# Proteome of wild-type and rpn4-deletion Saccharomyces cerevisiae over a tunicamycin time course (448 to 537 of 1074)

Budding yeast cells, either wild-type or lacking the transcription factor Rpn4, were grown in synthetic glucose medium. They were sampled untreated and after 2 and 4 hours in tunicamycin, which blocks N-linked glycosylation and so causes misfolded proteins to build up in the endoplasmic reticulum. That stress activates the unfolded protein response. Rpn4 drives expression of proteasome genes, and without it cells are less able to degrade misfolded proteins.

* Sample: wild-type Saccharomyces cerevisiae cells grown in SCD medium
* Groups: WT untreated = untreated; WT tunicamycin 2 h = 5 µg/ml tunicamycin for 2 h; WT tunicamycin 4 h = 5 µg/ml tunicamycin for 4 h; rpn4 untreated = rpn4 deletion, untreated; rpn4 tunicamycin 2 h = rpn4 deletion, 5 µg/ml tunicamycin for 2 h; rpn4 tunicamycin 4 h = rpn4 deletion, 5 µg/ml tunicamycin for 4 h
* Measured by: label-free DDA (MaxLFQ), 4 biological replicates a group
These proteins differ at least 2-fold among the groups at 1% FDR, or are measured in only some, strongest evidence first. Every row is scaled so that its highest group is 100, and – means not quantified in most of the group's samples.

Symbol	Accession	Protein	WT untreated	WT tunicamycin 2 h	WT tunicamycin 4 h	rpn4 untreated	rpn4 tunicamycin 2 h	rpn4 tunicamycin 4 h
RPT2	P40327	26S proteasome regulatory subunit 4 homolog	82	86	100	49	51	57
IMD3	P50095	Inosine-5'-monophosphate dehydrogenase 3	86	100	67	58	56	43
RPN3	P40016	26S proteasome regulatory subunit RPN3	81	90	100	46	51	58
PRE10	P21242	Probable proteasome subunit alpha type-7	77	87	100	43	52	66
YEF3	P16521	Elongation factor 3A	100	96	56	71	68	49
FKH1	P40466	Fork head protein homolog 1	100	69	26	58	65	13
RRP15	Q06511	Ribosomal RNA-processing protein 15	100	83	36	70	50	38
SDH6	Q3E785	Succinate dehydrogenase assembly factor 1, mitochondrial	–	15	100	16	24	54
ARG1	P22768	Argininosuccinate synthase	100	87	44	73	66	45
RPL6A	Q02326	Large ribosomal subunit protein eL6A	100	90	50	71	61	42
RPS17B/RPS17A	P14127	Small ribosomal subunit protein eS17B	100	99	55	73	76	45
PTP1	P25044	Tyrosine-protein phosphatase 1	16	27	100	46	46	59
INP51	P40559	Phosphatidylinositol 4,5-bisphosphate 5-phosphatase INP51	13	19	96	14	21	100
TEF4	P36008	Elongation factor 1-gamma 2	100	91	53	66	60	43
IMD4	P50094	Inosine-5'-monophosphate dehydrogenase 4	100	94	63	64	62	42
CUZ1	P53899	CDC48-associated ubiquitin-like/zinc finger protein 1	77	100	35	26	29	25
COS8	P38723	Protein COS8	19	34	100	35	52	89
SDH3	P33421	Succinate dehydrogenase [ubiquinone] cytochrome b subunit, mitochondrial	32	40	85	64	61	100
SSB1	P11484	Ribosome-associated molecular chaperone SSB1	100	93	53	71	67	46
ZPR1	P53303	Zinc finger chaperone ZPR1	78	74	47	100	87	59
RPS19B/RPS19A	P07281	Small ribosomal subunit protein eS19B	100	99	49	73	67	46
RPN12	P32496	26S proteasome regulatory subunit RPN12	74	78	100	47	47	55
RPL24B	P24000	Large ribosomal subunit protein eL24B	100	96	49	67	68	41
MYO3	P36006	Myosin-3	32	43	100	51	63	89
HOR7	Q05827	Protein HOR7	23	37	42	100	81	33
STE13	P33894	Dipeptidyl aminopeptidase A	23	44	100	27	37	82
RNH202	Q05635	Ribonuclease H2 subunit B	100	77	22	63	69	30
RPL38	P49167	Large ribosomal subunit protein eL38	100	87	51	72	65	44
ABP1	P15891	Actin-binding protein	47	59	98	65	76	100
SYO1	Q07395	Synchronized import protein 1	100	76	41	74	54	37
RBG1	P39729	Ribosome-interacting GTPase 1	98	85	45	100	80	49
STE2	D6VTK4	Pheromone alpha factor receptor	100	63	–	42	29	–
SPS19	P32573	Peroxisomal 2,4-dienoyl-CoA reductase SPS19 [(3E)-enoyl-CoA-producing]	–	–	100	–	25	91
HXT1	P32465	Low-affinity glucose transporter HXT1	69	75	100	31	38	79
ROK1	P45818	ATP-dependent RNA helicase ROK1	100	83	37	75	61	41
THI6	P41835	Thiamine biosynthetic bifunctional enzyme	38	45	100	60	71	98
CSG2	P35206	Mannosyl phosphorylinositol ceramide synthase regulatory protein CSG2	20	48	78	48	58	100
DBP8	P38719	ATP-dependent RNA helicase DBP8	100	78	41	76	61	39
DOA4	P32571	Ubiquitin carboxyl-terminal hydrolase 4	–	32	100	11	15	84
CLP1	Q08685	mRNA cleavage and polyadenylation factor CLP1	29	40	100	39	51	78
NOP12	Q08208	Nucleolar protein 12	100	88	50	80	72	49
RPS9B	P05755	Small ribosomal subunit protein uS4B	100	92	51	68	65	43
INP52	P50942	Polyphosphatidylinositol phosphatase INP52	23	35	72	51	100	93
RPL19B/RPL19A	P0CX83	Large ribosomal subunit protein eL19	100	95	53	69	65	46
WTM1	Q12363	Transcriptional modulator WTM1	42	45	91	52	67	100
ARK1	P53974	Actin-regulating kinase 1	–	27	92	20	31	100
SHE4	P51534	SWI5-dependent HO expression protein 4	39	48	100	50	62	93
UIP3	P39547	ULP1-interacting protein 3	22	48	100	43	61	82
ERG25	P53045	C-4 methylsterol oxidase ERG25	87	68	36	96	100	73
UTP13	Q05946	U3 small nucleolar RNA-associated protein 13	100	83	43	82	69	43
UTP8	P53276	U3 small nucleolar RNA-associated protein 8	100	85	51	83	69	46
SUR1	P33300	Mannosyl phosphorylinositol ceramide synthase SUR1	–	21	100	15	36	76
ENP1	P38333	Essential nuclear protein 1	100	83	46	86	73	49
PGC1	Q08959	Phosphatidylglycerol phospholipase C	39	47	98	67	82	100
RPA14	P50106	DNA-directed RNA polymerase I subunit RPA14	100	90	34	83	63	32
MHO1	P47085	MEMO1 family protein MHO1	29	22	69	56	56	100
DED1	P06634	ATP-dependent RNA helicase DED1	100	93	59	68	68	49
LYS4	P49367	Homoaconitase, mitochondrial	100	81	43	71	62	47
DPH1	P40487	2-(3-amino-3-carboxypropyl)histidine synthase subunit 1	100	77	49	72	54	40
KTR4	P38131	Probable mannosyltransferase KTR4	42	48	100	51	57	84
DPM1	P14020	Dolichol-phosphate mannosyltransferase	47	55	100	68	70	91
SEC12	P11655	Guanine nucleotide-exchange factor SEC12	41	51	100	50	51	84
TRX3	P25372	Thioredoxin-3, mitochondrial	39	38	95	48	47	100
TWF1	P53250	Twinfilin-1	37	54	100	51	63	89
MIS1	P09440	C-1-tetrahydrofolate synthase, mitochondrial	100	90	60	69	63	45
SAF1	P38352	SCF-associated factor 1	–	–	97	14	16	100
RPL33A	P05744	Large ribosomal subunit protein eL33A	100	93	55	63	66	41
YCR087C-A	P37263	UPF0743 protein YCR087C-A	100	84	34	66	54	27
RPL13B	P40212	Large ribosomal subunit protein eL13B	100	94	53	76	69	46
MRS6	P32864	Rab proteins geranylgeranyltransferase component A	100	81	39	89	79	52
RTK1	Q12100	Probable serine/threonine-protein kinase RTK1	20	20	84	24	29	100
SLM5	P25345	Asparagine--tRNA ligase, mitochondrial	29	34	77	59	77	100
GLC3	P32775	1,4-alpha-glucan-branching enzyme	–	–	69	16	33	100
ZRC1	P20107	Vacuolar zinc transporter ZRC1	100	82	45	72	64	45
ASC1	P38011	Small ribosomal subunit protein RACK1	100	94	55	74	70	47
RPL20B/RPL20A	P0CX24	Large ribosomal subunit protein eL20B	100	93	54	72	68	45
CWC25	P53854	Pre-mRNA-splicing factor CWC25	25	71	100	38	60	91
TOD6	P34219	Transcriptional regulatory protein TOD6	100	59	–	38	25	–
URB1	P34241	Nucleolar pre-ribosomal-associated protein 1	100	86	58	75	60	42
CPR2	P23285	Peptidyl-prolyl cis-trans isomerase B	37	47	100	40	39	82
AIM41	Q12032	Altered inheritance of mitochondria protein 41, mitochondrial	36	47	95	57	61	100
WHI4	Q07655	Protein WHI4	93	87	40	100	99	90
IMP4	P53941	U3 small nucleolar ribonucleoprotein protein IMP4	100	82	44	84	72	41
RPL33B	P41056	Large ribosomal subunit protein eL33B	100	85	40	69	58	38
VPS70	P47161	Vacuolar protein sorting-associated protein 70	–	13	100	–	18	69
SGD1	Q06132	Suppressor of glycerol defect protein 1	100	76	30	34	33	24
YJL068C	P40363	S-formylglutathione hydrolase	40	43	100	45	54	77
RPL5	P26321	Large ribosomal subunit protein uL18	100	93	52	72	69	44
HAL5	P38970	Serine/threonine-protein kinase HAL5	44	56	100	48	57	90
UBX6	P47049	UBX domain-containing protein 6	–	12	27	39	100	68